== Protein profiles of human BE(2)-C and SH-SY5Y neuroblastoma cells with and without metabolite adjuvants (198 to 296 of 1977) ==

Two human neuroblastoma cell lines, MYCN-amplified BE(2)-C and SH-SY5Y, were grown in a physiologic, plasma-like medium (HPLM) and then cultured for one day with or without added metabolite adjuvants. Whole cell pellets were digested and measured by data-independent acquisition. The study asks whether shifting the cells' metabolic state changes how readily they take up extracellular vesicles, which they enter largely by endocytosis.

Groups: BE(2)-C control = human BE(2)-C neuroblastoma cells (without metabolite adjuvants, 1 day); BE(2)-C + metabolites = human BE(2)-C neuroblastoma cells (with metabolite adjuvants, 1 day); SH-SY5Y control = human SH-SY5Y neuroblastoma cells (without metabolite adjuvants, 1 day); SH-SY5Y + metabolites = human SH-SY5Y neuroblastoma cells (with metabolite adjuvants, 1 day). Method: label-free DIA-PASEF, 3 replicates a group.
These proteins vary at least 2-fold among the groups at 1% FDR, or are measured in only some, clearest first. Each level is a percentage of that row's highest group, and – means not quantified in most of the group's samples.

NDUFA6 (NADH dehydrogenase [ubiquinone] 1 alpha subcomplex subunit 6): BE(2)-C control = 100, BE(2)-C + metabolites = 96, SH-SY5Y control = 21, SH-SY5Y + metabolites = 20; SPARC (SPARC): BE(2)-C control = 22, BE(2)-C + metabolites = 30, SH-SY5Y control = 72, SH-SY5Y + metabolites = 100; SLC67A1 (Solute carrier family 67 member A1): BE(2)-C control = 14, BE(2)-C + metabolites = –, SH-SY5Y control = 91, SH-SY5Y + metabolites = 100; SIL1 (Nucleotide exchange factor SIL1): BE(2)-C control = 100, BE(2)-C + metabolites = 91, SH-SY5Y control = 17, SH-SY5Y + metabolites = 26; PDE2A (cGMP-dependent 3',5'-cyclic phosphodiesterase): BE(2)-C control = 91, BE(2)-C + metabolites = 100, SH-SY5Y control = 22, SH-SY5Y + metabolites = 17; GRIA4 (Glutamate receptor 4): BE(2)-C control = 84, BE(2)-C + metabolites = 100, SH-SY5Y control = 9, SH-SY5Y + metabolites = 14; PACS1 (Phosphofurin acidic cluster sorting protein 1): BE(2)-C control = 25, BE(2)-C + metabolites = 25, SH-SY5Y control = 69, SH-SY5Y + metabolites = 100; BDH2 (Dehydrogenase/reductase SDR family member 6): BE(2)-C control = 21, BE(2)-C + metabolites = 23, SH-SY5Y control = 100, SH-SY5Y + metabolites = 95; CMBL (Carboxymethylenebutenolidase homolog): BE(2)-C control = 26, BE(2)-C + metabolites = 30, SH-SY5Y control = 91, SH-SY5Y + metabolites = 100.
FAR2 (Fatty acyl-CoA reductase 2): BE(2)-C control = 100, BE(2)-C + metabolites = 96, SH-SY5Y control = 16, SH-SY5Y + metabolites = 37; FLNB (Filamin-B): BE(2)-C control = 29, BE(2)-C + metabolites = 28, SH-SY5Y control = 77, SH-SY5Y + metabolites = 100; HOMER3 (Homer protein homolog 3): BE(2)-C control = –, BE(2)-C + metabolites = 9, SH-SY5Y control = 74, SH-SY5Y + metabolites = 100; DHRS1 (Dehydrogenase/reductase SDR family member 1): BE(2)-C control = 20, BE(2)-C + metabolites = 22, SH-SY5Y control = 90, SH-SY5Y + metabolites = 100; GBP1 (Guanylate-binding protein 1): BE(2)-C control = 12, BE(2)-C + metabolites = 13, SH-SY5Y control = 100, SH-SY5Y + metabolites = 84; RIDA (2-iminobutanoate/2-iminopropanoate deaminase): BE(2)-C control = 100, BE(2)-C + metabolites = 98, SH-SY5Y control = 43, SH-SY5Y + metabolites = 25; DDB2 (DNA damage-binding protein 2): BE(2)-C control = 18, BE(2)-C + metabolites = 16, SH-SY5Y control = 80, SH-SY5Y + metabolites = 100; RENBP (N-acylglucosamine 2-epimerase): BE(2)-C control = 100, BE(2)-C + metabolites = 86, SH-SY5Y control = –, SH-SY5Y + metabolites = 14; COPG2 (Coatomer subunit gamma-2): BE(2)-C control = 29, BE(2)-C + metabolites = 31, SH-SY5Y control = 100, SH-SY5Y + metabolites = 99.
TAGLN2 (Transgelin-2): BE(2)-C control = 31, BE(2)-C + metabolites = 25, SH-SY5Y control = 100, SH-SY5Y + metabolites = 96; CRABP1 (Cellular retinoic acid-binding protein 1): BE(2)-C control = 27, BE(2)-C + metabolites = 31, SH-SY5Y control = 99, SH-SY5Y + metabolites = 100; CORO2A (Coronin-2A): BE(2)-C control = 100, BE(2)-C + metabolites = 93, SH-SY5Y control = 28, SH-SY5Y + metabolites = 25; LHPP (Phospholysine phosphohistidine inorganic pyrophosphate phosphatase): BE(2)-C control = 15, BE(2)-C + metabolites = 21, SH-SY5Y control = 93, SH-SY5Y + metabolites = 100; DCHS1 (Protocadherin-16): BE(2)-C control = 14, BE(2)-C + metabolites = –, SH-SY5Y control = 100, SH-SY5Y + metabolites = 77; HSPA2 (Heat shock-related 70 kDa protein 2): BE(2)-C control = 27, BE(2)-C + metabolites = 28, SH-SY5Y control = 85, SH-SY5Y + metabolites = 100; RNF13 (E3 ubiquitin-protein ligase RNF13): BE(2)-C control = 62, BE(2)-C + metabolites = 100, SH-SY5Y control = 16, SH-SY5Y + metabolites = 32; CLU (Clusterin): BE(2)-C control = 84, BE(2)-C + metabolites = 100, SH-SY5Y control = 28, SH-SY5Y + metabolites = 22; PLCB1 (1-phosphatidylinositol 4,5-bisphosphate phosphodiesterase beta-1): BE(2)-C control = 100, BE(2)-C + metabolites = 98, SH-SY5Y control = 28, SH-SY5Y + metabolites = 19.
PRDX4 (Peroxiredoxin-4): BE(2)-C control = 100, BE(2)-C + metabolites = 97, SH-SY5Y control = 29, SH-SY5Y + metabolites = 26; ABCC4 (ATP-binding cassette sub-family C member 4): BE(2)-C control = 100, BE(2)-C + metabolites = 93, SH-SY5Y control = 28, SH-SY5Y + metabolites = 25; REXO2 (Oligoribonuclease, mitochondrial): BE(2)-C control = 93, BE(2)-C + metabolites = 100, SH-SY5Y control = 27, SH-SY5Y + metabolites = 31; ELMO1 (Engulfment and cell motility protein 1): BE(2)-C control = 17, BE(2)-C + metabolites = 21, SH-SY5Y control = 91, SH-SY5Y + metabolites = 100; EEF1AKMT4 (EEF1A lysine methyltransferase 4): BE(2)-C control = 100, BE(2)-C + metabolites = 93, SH-SY5Y control = 19, SH-SY5Y + metabolites = –; IGSF8 (Immunoglobulin superfamily member 8): BE(2)-C control = 20, BE(2)-C + metabolites = 21, SH-SY5Y control = 97, SH-SY5Y + metabolites = 100; ATP1A2 (Sodium/potassium-transporting ATPase subunit alpha-2): BE(2)-C control = 97, BE(2)-C + metabolites = 100, SH-SY5Y control = 26, SH-SY5Y + metabolites = 37; TXNRD2 (Thioredoxin reductase 2, mitochondrial): BE(2)-C control = 100, BE(2)-C + metabolites = 92, SH-SY5Y control = 32, SH-SY5Y + metabolites = 26; ARMCX1 (Armadillo repeat-containing X-linked protein 1): BE(2)-C control = 22, BE(2)-C + metabolites = 22, SH-SY5Y control = 89, SH-SY5Y + metabolites = 100.
SLC7A1 (High affinity cationic amino acid transporter 1): BE(2)-C control = 100, BE(2)-C + metabolites = 79, SH-SY5Y control = 33, SH-SY5Y + metabolites = 27; GCH1 (GTP cyclohydrolase 1): BE(2)-C control = 100, BE(2)-C + metabolites = 83, SH-SY5Y control = 28, SH-SY5Y + metabolites = 14; SYP (Synaptophysin): BE(2)-C control = 100, BE(2)-C + metabolites = 97, SH-SY5Y control = 24, SH-SY5Y + metabolites = 25; SEMA3C (Semaphorin-3C): BE(2)-C control = –, BE(2)-C + metabolites = 10, SH-SY5Y control = 49, SH-SY5Y + metabolites = 100; GUF1 (Translation factor GUF1, mitochondrial): BE(2)-C control = 100, BE(2)-C + metabolites = 93, SH-SY5Y control = 29, SH-SY5Y + metabolites = 26; POP1 (Ribonucleases P/MRP protein subunit POP1): BE(2)-C control = 100, BE(2)-C + metabolites = 92, SH-SY5Y control = 29, SH-SY5Y + metabolites = 29; MCEE (Methylmalonyl-CoA epimerase, mitochondrial): BE(2)-C control = 100, BE(2)-C + metabolites = 76, SH-SY5Y control = 24, SH-SY5Y + metabolites = 20; NASP (Nuclear autoantigenic sperm protein): BE(2)-C control = 27, BE(2)-C + metabolites = 29, SH-SY5Y control = 81, SH-SY5Y + metabolites = 100; DNAJB4 (DnaJ homolog subfamily B member 4): BE(2)-C control = 17, BE(2)-C + metabolites = 18, SH-SY5Y control = 51, SH-SY5Y + metabolites = 100.
MTO1 (5-taurinomethyluridine-[tRNA] synthase subunit MTO1, mitochondrial): BE(2)-C control = 100, BE(2)-C + metabolites = 90, SH-SY5Y control = 24, SH-SY5Y + metabolites = 25; PFKL (ATP-dependent 6-phosphofructokinase, liver type): BE(2)-C control = 28, BE(2)-C + metabolites = 29, SH-SY5Y control = 85, SH-SY5Y + metabolites = 100; RAB33A (Ras-related protein Rab-33A): BE(2)-C control = 100, BE(2)-C + metabolites = 95, SH-SY5Y control = 25, SH-SY5Y + metabolites = 22; CBX2 (Chromobox protein homolog 2): BE(2)-C control = 29, BE(2)-C + metabolites = 27, SH-SY5Y control = 100, SH-SY5Y + metabolites = 83; SCG2 (Secretogranin-2): BE(2)-C control = 86, BE(2)-C + metabolites = 100, SH-SY5Y control = 27, SH-SY5Y + metabolites = 52; ARRB1 (Beta-arrestin-1): BE(2)-C control = 96, BE(2)-C + metabolites = 100, SH-SY5Y control = 35, SH-SY5Y + metabolites = 26; HSPB1 (Heat shock protein beta-1): BE(2)-C control = 27, BE(2)-C + metabolites = 25, SH-SY5Y control = 100, SH-SY5Y + metabolites = 93; ALPL (Alkaline phosphatase, tissue-nonspecific isozyme): BE(2)-C control = –, BE(2)-C + metabolites = 10, SH-SY5Y control = 70, SH-SY5Y + metabolites = 100; C8orf82 (UPF0598 protein C8orf82): BE(2)-C control = 29, BE(2)-C + metabolites = 23, SH-SY5Y control = 100, SH-SY5Y + metabolites = 80.
APPL2 (DCC-interacting protein 13-beta): BE(2)-C control = 27, BE(2)-C + metabolites = 26, SH-SY5Y control = 94, SH-SY5Y + metabolites = 100; LGALS3BP (Galectin-3-binding protein): BE(2)-C control = 91, BE(2)-C + metabolites = 100, SH-SY5Y control = 29, SH-SY5Y + metabolites = 45; SPRY4 (Protein sprouty homolog 4): BE(2)-C control = 87, BE(2)-C + metabolites = 100, SH-SY5Y control = 29, SH-SY5Y + metabolites = 29; PUS1 (Pseudouridylate synthase 1 homolog): BE(2)-C control = 100, BE(2)-C + metabolites = 99, SH-SY5Y control = 30, SH-SY5Y + metabolites = 28; FNBP1L (Formin-binding protein 1-like): BE(2)-C control = 27, BE(2)-C + metabolites = 29, SH-SY5Y control = 95, SH-SY5Y + metabolites = 100; SNX18 (Sorting nexin-18): BE(2)-C control = 95, BE(2)-C + metabolites = 100, SH-SY5Y control = 23, SH-SY5Y + metabolites = 29; MDK (Midkine): BE(2)-C control = 26, BE(2)-C + metabolites = 23, SH-SY5Y control = 100, SH-SY5Y + metabolites = 86; ACSF2 (Medium-chain acyl-CoA ligase ACSF2, mitochondrial): BE(2)-C control = 20, BE(2)-C + metabolites = 16, SH-SY5Y control = 100, SH-SY5Y + metabolites = 90; CPT1A (Carnitine O-palmitoyltransferase 1, liver isoform): BE(2)-C control = 29, BE(2)-C + metabolites = 36, SH-SY5Y control = 96, SH-SY5Y + metabolites = 100.
FOXC1 (Forkhead box protein C1): BE(2)-C control = 15, BE(2)-C + metabolites = –, SH-SY5Y control = 42, SH-SY5Y + metabolites = 100; RAB3C (Ras-related protein Rab-3C): BE(2)-C control = 100, BE(2)-C + metabolites = 100, SH-SY5Y control = 25, SH-SY5Y + metabolites = 22; IGF1R (Insulin-like growth factor 1 receptor): BE(2)-C control = 96, BE(2)-C + metabolites = 100, SH-SY5Y control = 25, SH-SY5Y + metabolites = 24; ITGB3 (Integrin beta-3): BE(2)-C control = –, BE(2)-C + metabolites = 13, SH-SY5Y control = 65, SH-SY5Y + metabolites = 100; ABCB6 (ATP-binding cassette sub-family B member 6): BE(2)-C control = 98, BE(2)-C + metabolites = 100, SH-SY5Y control = 29, SH-SY5Y + metabolites = 33; GSN (Gelsolin): BE(2)-C control = 28, BE(2)-C + metabolites = 27, SH-SY5Y control = 87, SH-SY5Y + metabolites = 100; MTARC2 (Mitochondrial amidoxime reducing component 2): BE(2)-C control = 25, BE(2)-C + metabolites = 25, SH-SY5Y control = 100, SH-SY5Y + metabolites = 65; TAPBP (Tapasin): BE(2)-C control = 26, BE(2)-C + metabolites = 23, SH-SY5Y control = 100, SH-SY5Y + metabolites = 80; WBP2 (WW domain-binding protein 2): BE(2)-C control = 29, BE(2)-C + metabolites = 33, SH-SY5Y control = 93, SH-SY5Y + metabolites = 100.
BCS1L (Mitochondrial chaperone BCS1): BE(2)-C control = 100, BE(2)-C + metabolites = 92, SH-SY5Y control = 28, SH-SY5Y + metabolites = 27; APLP2 (Amyloid beta precursor like protein 2): BE(2)-C control = 69, BE(2)-C + metabolites = 100, SH-SY5Y control = 27, SH-SY5Y + metabolites = 49; GPC2 (Glypican-2): BE(2)-C control = 16, BE(2)-C + metabolites = 8, SH-SY5Y control = 100, SH-SY5Y + metabolites = 100; FKBP10 (Peptidyl-prolyl cis-trans isomerase FKBP10): BE(2)-C control = 100, BE(2)-C + metabolites = 87, SH-SY5Y control = 31, SH-SY5Y + metabolites = 33; ZYX (Zyxin): BE(2)-C control = 30, BE(2)-C + metabolites = 29, SH-SY5Y control = 60, SH-SY5Y + metabolites = 100; CD320 (CD320 antigen): BE(2)-C control = 91, BE(2)-C + metabolites = 100, SH-SY5Y control = 24, SH-SY5Y + metabolites = 18; SRGAP1 (SLIT-ROBO Rho GTPase-activating protein 1): BE(2)-C control = 100, BE(2)-C + metabolites = 99, SH-SY5Y control = 38, SH-SY5Y + metabolites = 23; ISYNA1 (Inositol-3-phosphate synthase 1): BE(2)-C control = 27, BE(2)-C + metabolites = 27, SH-SY5Y control = 100, SH-SY5Y + metabolites = 84; CLIP2 (CAP-Gly domain-containing linker protein 2): BE(2)-C control = 22, BE(2)-C + metabolites = 24, SH-SY5Y control = 89, SH-SY5Y + metabolites = 100.
GRID1 (Glutamate receptor ionotropic, delta-1): BE(2)-C control = 100, BE(2)-C + metabolites = 95, SH-SY5Y control = 15, SH-SY5Y + metabolites = 24; CHKA (Choline kinase alpha): BE(2)-C control = 95, BE(2)-C + metabolites = 100, SH-SY5Y control = 28, SH-SY5Y + metabolites = 40; RMDN2 (Regulator of microtubule dynamics protein 2): BE(2)-C control = 24, BE(2)-C + metabolites = 26, SH-SY5Y control = 100, SH-SY5Y + metabolites = 87; DBH (Dopamine beta-hydroxylase): BE(2)-C control = 100, BE(2)-C + metabolites = 73, SH-SY5Y control = 52, SH-SY5Y + metabolites = 27; CNTN1 (Contactin-1): BE(2)-C control = 84, BE(2)-C + metabolites = 100, SH-SY5Y control = 42, SH-SY5Y + metabolites = 29; NCAM2 (Neural cell adhesion molecule 2): BE(2)-C control = 100, BE(2)-C + metabolites = 93, SH-SY5Y control = 23, SH-SY5Y + metabolites = 24; HSPE1 (10 kDa heat shock protein, mitochondrial): BE(2)-C control = 100, BE(2)-C + metabolites = 88, SH-SY5Y control = 41, SH-SY5Y + metabolites = 25; EXOC6B (Exocyst complex component 6B): BE(2)-C control = 36, BE(2)-C + metabolites = 27, SH-SY5Y control = 100, SH-SY5Y + metabolites = 91; GAP43 (Neuromodulin): BE(2)-C control = 100, BE(2)-C + metabolites = 100, SH-SY5Y control = 33, SH-SY5Y + metabolites = 29.
CDK4 (Cyclin-dependent kinase 4): BE(2)-C control = 93, BE(2)-C + metabolites = 100, SH-SY5Y control = 27, SH-SY5Y + metabolites = 34; GOT1 (Aspartate aminotransferase, cytoplasmic): BE(2)-C control = 96, BE(2)-C + metabolites = 100, SH-SY5Y control = 33, SH-SY5Y + metabolites = 31; PEA15 (Astrocytic phosphoprotein PEA-15): BE(2)-C control = 15, BE(2)-C + metabolites = 16, SH-SY5Y control = 100, SH-SY5Y + metabolites = 56; PDLIM5 (PDZ and LIM domain protein 5): BE(2)-C control = 100, BE(2)-C + metabolites = 98, SH-SY5Y control = 29, SH-SY5Y + metabolites = 42; UNC13D (Protein unc-13 homolog D): BE(2)-C control = 11, BE(2)-C + metabolites = –, SH-SY5Y control = 100, SH-SY5Y + metabolites = 91; FXYD6 (FXYD domain-containing ion transport regulator 6): BE(2)-C control = 74, BE(2)-C + metabolites = 100, SH-SY5Y control = 22, SH-SY5Y + metabolites = 48; PAK1 (Serine/threonine-protein kinase PAK 1): BE(2)-C control = 25, BE(2)-C + metabolites = 26, SH-SY5Y control = 100, SH-SY5Y + metabolites = 89; SLC38A2 (Sodium-coupled neutral amino acid symporter 2): BE(2)-C control = 53, BE(2)-C + metabolites = 100, SH-SY5Y control = 16, SH-SY5Y + metabolites = 69; HGF (Hepatocyte growth factor): BE(2)-C control = 100, BE(2)-C + metabolites = 98, SH-SY5Y control = 27, SH-SY5Y + metabolites = 37.